Title: Protein distribution across iodixanol density gradient fractions of Phytophthora infestans mycelial extracts [1-213 of 1708]

Mycelia of the potato late blight oomycete Phytophthora infestans, from a transgenic line expressing two secreted effectors tagged with mCherry and mCitrine, were ground and cleared of debris. The extract was concentrated on an iodixanol cushion and floated up a density gradient. Low-density fractions F2 to F4 hold vesicles and most of the tagged effectors; they are taken to contain diverse intracellular vesicles, some possibly en route to secretion. The denser fraction F6 contains few vesicles and collects free proteins, aggregates and heavier particles.

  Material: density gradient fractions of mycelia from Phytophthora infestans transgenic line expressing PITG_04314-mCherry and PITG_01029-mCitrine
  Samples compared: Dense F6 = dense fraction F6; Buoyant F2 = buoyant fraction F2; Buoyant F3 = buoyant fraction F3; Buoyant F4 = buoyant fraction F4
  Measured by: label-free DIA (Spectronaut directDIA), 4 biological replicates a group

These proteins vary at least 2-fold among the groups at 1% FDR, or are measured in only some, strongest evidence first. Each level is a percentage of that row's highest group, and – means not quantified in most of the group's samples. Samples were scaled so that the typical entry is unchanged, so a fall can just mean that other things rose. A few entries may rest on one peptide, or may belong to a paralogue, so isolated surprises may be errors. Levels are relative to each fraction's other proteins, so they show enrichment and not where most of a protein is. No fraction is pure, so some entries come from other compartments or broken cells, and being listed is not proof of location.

Gene	Protein id	Protein	Dense F6	Buoyant F2	Buoyant F3	Buoyant F4
PITG_13407	transcript=PITG_13407-t26_1	serine protease family S33, putative	<1	100	38	14
PITG_04611	transcript=PITG_04611-t26_1	protein kinase	<1	100	36	8
PITG_11690	transcript=PITG_11690-t26_1	conserved hypothetical protein	<1	100	47	13
PITG_04398	transcript=PITG_04398-t26_1	Amino Acid/Auxin Permease (AAAP) Family	<1	100	36	13
PITG_08304	transcript=PITG_08304-t26_1	cGMP-dependent protein kinase, putative	1	100	37	8
PITG_17921	transcript=PITG_17921-t26_1	P-type ATPase (P-ATPase) Superfamily	<1	100	42	10
PITG_02362	transcript=PITG_02362-t26_1	P-type ATPase (P-ATPase) Superfamily	1	100	55	17
PITG_13575	transcript=PITG_13575-t26_1	ATP-binding Cassette (ABC) Superfamily	<1	100	44	15
PITG_02533	transcript=PITG_02533-t26_1	conserved hypothetical protein	<1	100	48	15
PITG_17512	transcript=PITG_17512-t26_1	calcium/calmodulin-dependent protein kinase, putative	<1	100	38	9
PITG_22391	transcript=PITG_22391-t26_1	sodium transport ATPase, putative	<1	100	57	15
PITG_06021	transcript=PITG_06021-t26_1	glucokinase, putative	2	100	31	8
PITG_06325	transcript=PITG_06325-t26_1	conserved hypothetical protein	2	100	58	22
PITG_15892	transcript=PITG_15892-t26_1	calcium/calmodulin dependent protein kinase, putative	2	100	95	29
PITG_13396	transcript=PITG_13396-t26_1	conserved hypothetical protein	<1	100	31	7
PITG_01864	transcript=PITG_01864-t26_1	conserved hypothetical protein	100	1	2	3
PITG_01398	transcript=PITG_01398-t26_1	beta-glucosidase, putative	2	100	65	40
PITG_03473	transcript=PITG_03473-t26_1	callose synthase, putative	2	79	100	53
PITG_01626	transcript=PITG_01626-t26_1	Drug/Metabolite Transporter (DMT) Superfamily	3	100	65	40
PITG_09963	transcript=PITG_09963-t26_1	cellulose synthase catalytic subunit, putative	2	100	78	41
PITG_17007	transcript=PITG_17007-t26_1	cellulose synthase catalytic subunit	3	86	100	54
PITG_20102	transcript=PITG_20102-t26_1	conserved hypothetical protein	2	100	49	18
PITG_09699	transcript=PITG_09699-t26_1	conserved hypothetical protein	2	89	74	100
PITG_14727	transcript=PITG_14727-t26_1	callose synthase, putative	1	100	73	35
PITG_02658	transcript=PITG_02658-t26_1	conserved hypothetical protein	2	100	39	11
PITG_13775	transcript=PITG_13775-t26_1	phosphatidylinositol kinase (PIK-J)	2	100	74	47
PITG_11755	transcript=PITG_11755-t26_1	putative GPI-anchored serine-threonine rich hypothetical protein	2	100	47	15
PITG_09964	transcript=PITG_09964-t26_1	cellulose synthase 2	4	100	69	55
PITG_01182	transcript=PITG_01182-t26_1	conserved hypothetical protein	2	78	95	100
PITG_04457	transcript=PITG_04457-t26_1	tripeptidyl-peptidase, putative	100	8	3	3
PITG_10674	transcript=PITG_10674-t26_1	CorA Metal Ion Transporter (MIT) Family	2	100	68	30
PITG_12108	transcript=PITG_12108-t26_1	conserved hypothetical protein	3	100	99	62
PITG_02122	transcript=PITG_02122-t26_1	glucosamine-fructose-6-phosphate aminotransferase	4	76	100	64
PITG_03239	transcript=PITG_03239-t26_1	60S ribosomal protein L27	100	4	6	8
PITG_03477	transcript=PITG_03477-t26_1	60S ribosomal protein L7a-2	100	5	4	7
PITG_00065	transcript=PITG_00065-t26_1	conserved hypothetical protein	100	3	3	5
PITG_21602	transcript=PITG_21602-t26_1	pro-apoptotic serine protease nma111-like protein	3	93	100	88
PITG_06440	transcript=PITG_06440-t26_1	eukaryotic translation initiation factor 2A, putative	100	5	4	4
PITG_00219	transcript=PITG_00219-t26_1	glucan 1,3-beta-glucosidase, putative	4	100	56	21
PITG_08001	transcript=PITG_08001-t26_1	glucosylceramidase, putative	2	100	56	43
PITG_00266	transcript=PITG_00266-t26_1	40S ribosomal protein S10	100	5	4	5
PITG_12318	transcript=PITG_12318-t26_1	ATP-binding Cassette (ABC) Superfamily	4	82	91	100
PITG_03276	transcript=PITG_03276-t26_1	U4/U6.U5 tri-snRNP-associated protein, putative	100	2	2	4
PITG_20203	transcript=PITG_20203-t26_1	Hect-domain containing peotein, putative	100	<1	2	6
PITG_01833	transcript=PITG_01833-t26_1	60S ribosomal protein L13, putative	100	5	5	7
PITG_00693	transcript=PITG_00693-t26_1	plasma membrane H+-ATPase, putative	4	100	65	45
PITG_01337	transcript=PITG_01337-t26_1	conserved hypothetical protein	100	2	2	4
PITG_20081	transcript=PITG_20081-t26_1	conserved hypothetical protein	3	100	97	59
PITG_03294	transcript=PITG_03294-t26_1	60S ribosomal protein L6, putative	100	5	6	7
PITG_06889	transcript=PITG_06889-t26_1	peptidase, putative	4	100	66	50
PITG_10801	transcript=PITG_10801-t26_1	sister chromatid cohesion protein PDS5	100	3	4	11
PITG_14584	transcript=PITG_14584-t26_1	microtubule -associated protein EB1	100	7	6	4
PITG_03335	transcript=PITG_03335-t26_1	callose synthase, putative	4	100	82	57
PITG_06647	transcript=PITG_06647-t26_1	conserved hypothetical protein	4	70	92	100
PITG_03936	transcript=PITG_03936-t26_1	ras protein let-60	4	100	48	30
PITG_15525	transcript=PITG_15525-t26_1	Rab21/Rab5 family GTPase, putative	4	100	59	46
PITG_13014	transcript=PITG_13014-t26_1	proliferation-associated protein, metalloprotease family M24X, putative	100	5	4	4
PITG_09504	transcript=PITG_09504-t26_1	methionine aminopeptidase, putative	100	6	5	8
PITG_18055	transcript=PITG_18055-t26_1	mitochondrial inner membrane protease ATP23	5	97	100	89
PITG_15868	transcript=PITG_15868-t26_1	DNA primase, putative	100	4	4	8
PITG_06841	transcript=PITG_06841-t26_1	conserved hypothetical protein	100	3	5	9
PITG_14249	transcript=PITG_14249-t26_1	conserved hypothetical protein	100	4	3	5
PITG_03460	transcript=PITG_03460-t26_1	seryl-tRNA synthetase	100	7	5	6
PITG_14935	transcript=PITG_14935-t26_1	Mitochondrial Carrier (MC) Family	4	79	100	80
PITG_09449	transcript=PITG_09449-t26_1	SCO1 family protein	4	91	100	90
PITG_06205	transcript=PITG_06205-t26_1	ATP-binding Cassette (ABC) Superfamily	3	100	63	43
PITG_02260	transcript=PITG_02260-t26_1	C2 domain-containing protein, putative	3	100	32	11
PITG_02787	transcript=PITG_02787-t26_1	conserved hypothetical protein	5	100	77	44
PITG_21187	transcript=PITG_21187-t26_1	myoferlin-like protein	4	100	68	47
PITG_11703	transcript=PITG_11703-t26_1	lectin, putative	4	30	61	100
PITG_13112	transcript=PITG_13112-t26_1	conserved hypothetical protein	3	100	99	50
PITG_12256	transcript=PITG_12256-t26_1	anoctamin-like protein	4	100	78	48
PITG_07269	transcript=PITG_07269-t26_1	60S ribosomal protein L7	100	5	6	8
PITG_12494	transcript=PITG_12494-t26_1	transmembrane protein, putative	2	68	83	100
PITG_08744	transcript=PITG_08744-t26_1	long-chain-fatty-acid-CoA ligase	5	100	56	35
PITG_08002	transcript=PITG_08002-t26_1	glucosylceramidase, putative	5	100	74	45
PITG_10455	transcript=PITG_10455-t26_1	conserved hypothetical protein	5	55	77	100
PITG_10922	transcript=PITG_10922-t26_1	fatty acid synthase subunit alpha, putative	100	6	6	6
PITG_13017	transcript=PITG_13017-t26_1	ATP-dependent RNA helicase, putative	100	5	7	13
PITG_08578	transcript=PITG_08578-t26_1	Mitochondrial Carrier (MC) Family	3	76	91	100
PITG_18314	transcript=PITG_18314-t26_1	mitochondrial 2-oxoglutarate/malate carrier protein, putative	6	90	100	97
PITG_09798	transcript=PITG_09798-t26_1	glucan 1,3-beta-glucosidase, putative	5	100	73	51
PITG_05691	transcript=PITG_05691-t26_1	conserved hypothetical protein	100	22	8	5
PITG_16211	transcript=PITG_16211-t26_1	conserved hypothetical protein	4	77	92	100
PITG_04078	transcript=PITG_04078-t26_1	Rab5 family GTPase, putative	2	100	54	34
PITG_03303	transcript=PITG_03303-t26_1	conserved hypothetical protein	3	44	82	100
PITG_00442	transcript=PITG_00442-t26_1	cytochrome c/c1 heme lyase, putative	5	84	92	100
PITG_05840	transcript=PITG_05840-t26_1	cytochrome b-c1 complex subunit Rieske, putative	5	82	89	100
PITG_18776	transcript=PITG_18776-t26_1	cytochrome c1, mitochondrial precursor	4	79	100	91
PITG_14416	transcript=PITG_14416-t26_1	conserved hypothetical protein	100	5	4	5
PITG_08049	transcript=PITG_08049-t26_1	Equilibrative Nucleoside Transporter (ENT) Family	5	77	88	100
PITG_07046	transcript=PITG_07046-t26_1	major vault protein	100	6	4	3
PITG_00461	transcript=PITG_00461-t26_1	Mitochondrial Carrier (MC) Family	5	71	100	88
PITG_14362	transcript=PITG_14362-t26_1	vacuolar proton translocating ATPase A subunit, putative	4	100	77	52
PITG_17378	transcript=PITG_17378-t26_1	5'-nucleotidase domain-containing protein, putative	100	4	6	8
PITG_18025	transcript=PITG_18025-t26_1	fatty acid synthase subunit alpha, putative	100	7	6	7
PITG_10183	transcript=PITG_10183-t26_1	conserved hypothetical protein	2	72	92	100
PITG_20344	transcript=PITG_20344-t26_1	conserved hypothetical protein	5	74	100	74
PITG_01718	transcript=PITG_01718-t26_1	cryptochrome, putative	100	4	3	6
PITG_09540	transcript=PITG_09540-t26_1	60S ribosomal protein L19-1	100	6	6	7
PITG_18720	transcript=PITG_18720-t26_1	ATP-citrate synthase	100	14	9	6
PITG_18235	transcript=PITG_18235-t26_1	transmembrane protein, putative	2	71	100	98
PITG_00023	transcript=PITG_00023-t26_1	mitoferrin-like protein	2	78	86	100
PITG_03376	transcript=PITG_03376-t26_1	endomembrane protein 70-like protein, putative	5	53	100	71
PITG_07967	transcript=PITG_07967-t26_1	protein kinase, putative	5	100	52	17
PITG_12220	transcript=PITG_12220-t26_1	methionine aminopeptidase, putative	100	11	7	7
PITG_11071	transcript=PITG_11071-t26_1	conserved hypothetical protein	4	85	100	98
PITG_01042	transcript=PITG_01042-t26_1	60S ribosomal protein L22, putative	100	7	7	10
PITG_03017	transcript=PITG_03017-t26_1	integrator complex subunit, putative	100	2	4	8
PITG_03033	transcript=PITG_03033-t26_1	conserved hypothetical protein	5	85	80	100
PITG_17594	transcript=PITG_17594-t26_1	conserved hypothetical protein	4	90	100	90
PITG_10707	transcript=PITG_10707-t26_1	PpiC-type peptidyl-prolyl cis-trans isomerase, putative	6	42	81	100
PITG_15807	transcript=PITG_15807-t26_1	conserved hypothetical protein	3	100	72	50
PITG_12228	transcript=PITG_12228-t26_1	NADH-cytochrome b5 reductase, putative	5	80	100	84
PITG_08702	transcript=PITG_08702-t26_1	conserved hypothetical protein	2	67	100	42
PITG_10369	transcript=PITG_10369-t26_1	Mitochondrial Protein Translocase (MPT) Family	5	73	100	78
PITG_09547	transcript=PITG_09547-t26_1	conserved hypothetical protein	4	92	100	81
PITG_07903	transcript=PITG_07903-t26_1	26S proteasome non-ATPase regulatory subunit, putative	100	12	8	7
PITG_01034	transcript=PITG_01034-t26_1	Mitochondrial Carrier (MC) Family	5	66	88	100
PITG_11036	transcript=PITG_11036-t26_1	NADH dehydrogenase	5	89	99	100
PITG_09872	transcript=PITG_09872-t26_1	cell 5A endo-1,4-betaglucanase	6	66	100	72
PITG_17155	transcript=PITG_17155-t26_1	RNA 3'-terminal phosphate cyclase, putative	100	4	3	5
PITG_19282	transcript=PITG_19282-t26_1	conserved hypothetical protein	7	86	100	92
PITG_17945	transcript=PITG_17945-t26_1	chitinase, putative	4	36	68	100
PITG_00170	transcript=PITG_00170-t26_1	vacuolar-sorting receptor, putative	2	24	62	100
PITG_01087	transcript=PITG_01087-t26_1	cell division protease ftsH	4	76	85	100
PITG_22135	transcript=PITG_22135-t26_1	60S ribosomal protein L10a-1	100	7	6	10
PITG_00074	transcript=PITG_00074-t26_1	conserved hypothetical protein	5	89	100	75
PITG_18052	transcript=PITG_18052-t26_1	60S ribosomal protein L3	100	6	7	9
PITG_14818	transcript=PITG_14818-t26_1	guanylate-binding protein, putative	6	100	89	46
PITG_17747	transcript=PITG_17747-t26_1	H - or Na -translocating F-type, V-type and A-type ATPase (F-ATPase) Superfamily	7	100	71	64
PITG_08609	transcript=PITG_08609-t26_1	endomembrane protein 70-like protein, putative	3	36	100	86
PITG_16671	transcript=PITG_16671-t26_1	26S proteasome non-ATPase regulatory subunit 3	100	10	8	7
PITG_10147	transcript=PITG_10147-t26_1	cell division protease ftsH	5	65	87	100
PITG_10324	transcript=PITG_10324-t26_1	atlastin-like protein	6	49	89	100
PITG_00503	transcript=PITG_00503-t26_1	Rab32 family GTPase, putative	7	80	100	87
PITG_03661	transcript=PITG_03661-t26_1	cysteinyl-tRNA synthetase, putative	100	9	6	10
PITG_07139	transcript=PITG_07139-t26_1	conserved hypothetical protein	100	4	5	6
PITG_14456	transcript=PITG_14456-t26_1	glutamyl-tRNA synthetase, putative	100	10	8	9
PITG_14712	transcript=PITG_14712-t26_1	cell division protease ftsH	5	36	57	100
PITG_00827	transcript=PITG_00827-t26_1	prohibitin	6	59	82	100
PITG_17929	transcript=PITG_17929-t26_1	signal peptidase complex catalytic subunit SEC11A, putative	4	37	68	100
PITG_13809	transcript=PITG_13809-t26_1	Rab18 family GTPase, putative	7	100	75	70
PITG_14173	transcript=PITG_14173-t26_1	endo-1,3(4)-beta-glucanase, putative	7	100	66	41
PITG_08599	transcript=PITG_08599-t26_1	thimet oligopeptidase	6	50	79	100
PITG_00986	transcript=PITG_00986-t26_1	peroxiredoxin-4	6	41	68	100
PITG_04468	transcript=PITG_04468-t26_1	Mitochondrial Carrier (MC) Family	5	69	100	87
PITG_02578	transcript=PITG_02578-t26_1	60S ribosomal protein L15-1	100	3	3	4
PITG_05615	transcript=PITG_05615-t26_1	pyrophosphate-energized vacuolar membrane proton pump, putative	6	100	72	39
PITG_08316	transcript=PITG_08316-t26_1	ATP-dependent RNA helicase, putative	100	4	5	11
PITG_04843	transcript=PITG_04843-t26_1	60S ribosomal protein L13, putative	100	5	6	7
PITG_03651	transcript=PITG_03651-t26_1	phospholipase D, Pi-PXPH-PLD	1	100	52	18
PITG_18731	transcript=PITG_18731-t26_1	26S proteasome non-ATPase regulatory subunit, putative	100	10	7	8
PITG_06995	transcript=PITG_06995-t26_1	60S ribosomal protein L4	100	7	8	12
PITG_07024	transcript=PITG_07024-t26_1	inosine-5'-monophosphate dehydrogenase 2	100	11	7	7
PITG_12119	transcript=PITG_12119-t26_1	ATPase family AAA domain-containing protein 3A	7	60	91	100
PITG_06579	transcript=PITG_06579-t26_1	conserved hypothetical protein	6	77	86	100
PITG_12309	transcript=PITG_12309-t26_1	conserved hypothetical protein	5	87	88	100
PITG_13342	transcript=PITG_13342-t26_1	conserved hypothetical protein	4	100	61	42
PITG_17133	transcript=PITG_17133-t26_1	6,7-dimethyl-8-ribityllumazine synthase	7	49	75	100
PITG_02597	transcript=PITG_02597-t26_1	DnaJ subfamily B protein	2	32	86	100
PITG_10207	transcript=PITG_10207-t26_1	Mitochondrial Carrier (MC) Family	6	68	94	100
PITG_13980	transcript=PITG_13980-t26_1	ARP2/3 complex 20 kDa subunit	100	17	8	6
PITG_07846	transcript=PITG_07846-t26_1	glycylpeptide N-tetradecanoyltransferase 2	100	10	8	8
PITG_13666	transcript=PITG_13666-t26_1	conserved hypothetical protein	5	100	40	18
PITG_06423	transcript=PITG_06423-t26_1	conserved hypothetical protein	6	76	100	73
PITG_20799	transcript=PITG_20799-t26_1	conserved hypothetical protein	6	48	77	100
PITG_20780	transcript=PITG_20780-t26_1		100	3	3	8
PITG_18316	transcript=PITG_18316-t26_1	phospholipid hydroperoxide glutathione peroxidase, putative	11	100	31	8
PITG_17156	transcript=PITG_17156-t26_1	conserved hypothetical protein	100	8	7	8
PITG_16736	transcript=PITG_16736-t26_1	adenylosuccinate synthetase	9	90	100	84
PITG_03388	transcript=PITG_03388-t26_1	lectin, putative	6	32	70	100
PITG_05360	transcript=PITG_05360-t26_1	conserved hypothetical protein	5	55	73	100
PITG_11704	transcript=PITG_11704-t26_1	lectin, putative	4	38	78	100
PITG_11000	transcript=PITG_11000-t26_1	ATP-dependent RNA helicase, putative	100	6	5	7
PITG_00656	transcript=PITG_00656-t26_1	conserved hypothetical protein	4	44	82	100
PITG_00179	transcript=PITG_00179-t26_1	40S ribosomal protein S12, putative	100	9	7	8
PITG_03095	transcript=PITG_03095-t26_1	carbohydrate-binding protein, putative	5	100	83	28
PITG_13079	transcript=PITG_13079-t26_1	peptidylprolyl isomerase domain and WD repeat-containing protein 1	100	5	6	9
PITG_20527	transcript=PITG_20527-t26_1	DNA polymerase delta catalytic subunit	100	7	7	13
PITG_00585	transcript=PITG_00585-t26_1	peroxiredoxin-like protein	100	9	10	12
PITG_14110	transcript=PITG_14110-t26_1	endoplasmic reticulum-Golgi intermediate compartment protein, putative	6	42	93	100
PITG_11766	transcript=PITG_11766-t26_1	40S ribosomal protein S3a	100	9	9	12
PITG_02532	transcript=PITG_02532-t26_1	Ca2 :Cation Antiporter (CaCA) Family	4	100	60	41
PITG_02054	transcript=PITG_02054-t26_1	DNA primase small subunit, putative	100	5	6	10
PITG_11726	transcript=PITG_11726-t26_1	ras family GTPase, putative	6	100	71	60
PITG_00980	transcript=PITG_00980-t26_1	nuclear cap-binding protein subunit, putative	100	8	9	10
PITG_16661	transcript=PITG_16661-t26_1	phosphate carrier protein, putative	7	80	100	97
PITG_18076	transcript=PITG_18076-t26_1	phosphoglycerate mutase family	5	43	72	100
PITG_16670	transcript=PITG_16670-t26_1	conserved hypothetical protein	4	79	78	100
PITG_02103	transcript=PITG_02103-t26_1	glycoside hydrolase, putative	4	51	100	93
PITG_17998	transcript=PITG_17998-t26_1	3-hydroxyisobutyrate dehydrogenase, putative	100	6	8	11
PITG_12833	transcript=PITG_12833-t26_1	conserved hypothetical protein	8	53	76	100
PITG_02821	transcript=PITG_02821-t26_1	vacuolar-processing enzyme, putative	3	37	60	100
PITG_04010	transcript=PITG_04010-t26_1	APS kinase/ATP sulfurlyase/pyrophosphatase fusion protein	3	26	71	100
PITG_03703	transcript=PITG_03703-t26_1	conserved hypothetical protein	6	37	74	100
PITG_11625	transcript=PITG_11625-t26_1	conserved hypothetical protein	100	8	9	16
PITG_18446	transcript=PITG_18446-t26_1	26S protease regulatory subunit 6B	100	11	9	9
PITG_00492	transcript=PITG_00492-t26_1	cytochrome c peroxidase, mitochondrial precursor	7	74	100	89
PITG_04868	transcript=PITG_04868-t26_1	ADP/ATP translocase, putative	7	66	100	86
PITG_10513	transcript=PITG_10513-t26_1	proteasome subunit alpha type-6, putative	100	27	15	9
PITG_01705	transcript=PITG_01705-t26_1	hypothetical protein	4	82	81	100
PITG_05660	transcript=PITG_05660-t26_1	putative GPI-anchored serine rich tenascin-like glycoprotein	3	100	76	61
PITG_05927	transcript=PITG_05927-t26_1	mitochondrial import inner membrane translocase subunit, putative	6	63	89	100
PITG_02092	transcript=PITG_02092-t26_1	electron transfer flavoprotein-ubiquinone oxidoreductase, putative	7	90	87	100
PITG_19158	transcript=PITG_19158-t26_1	conserved hypothetical protein	4	30	57	100
PITG_05426	transcript=PITG_05426-t26_1	Major Facilitator Superfamily (MFS)	6	100	70	51
PITG_03348	transcript=PITG_03348-t26_1	RNA polymerase-associated protein CTR9	100	6	9	11
PITG_03200	transcript=PITG_03200-t26_1	conserved hypothetical protein	7	40	69	100
PITG_12343	transcript=PITG_12343-t26_1	conserved hypothetical protein	7	52	68	100
PITG_09427	transcript=PITG_09427-t26_1	conserved hypothetical protein	6	58	100	73
PITG_12285	transcript=PITG_12285-t26_1	polypyrimidine tract-binding protein, putative	100	5	6	14
PITG_04426	transcript=PITG_04426-t26_1	DNA polymerase alpha-associated DNA helicase A, putative	100	6	5	10

Membrane transporters such as P-type ATPases, an ABC transporter, an amino acid permease and a CorA metal transporter peak in F2, the most buoyant fraction analysed, as do several kinases. Cellulose synthases and callose synthases, which are plasma-membrane cell wall enzymes, also peak in the buoyant fractions. Ribosomal proteins are highest in the dense fraction, as are a few soluble proteins such as a tripeptidyl-peptidase. These are crude fractions, and fewer proteins are measured in the dense fraction than in the buoyant ones.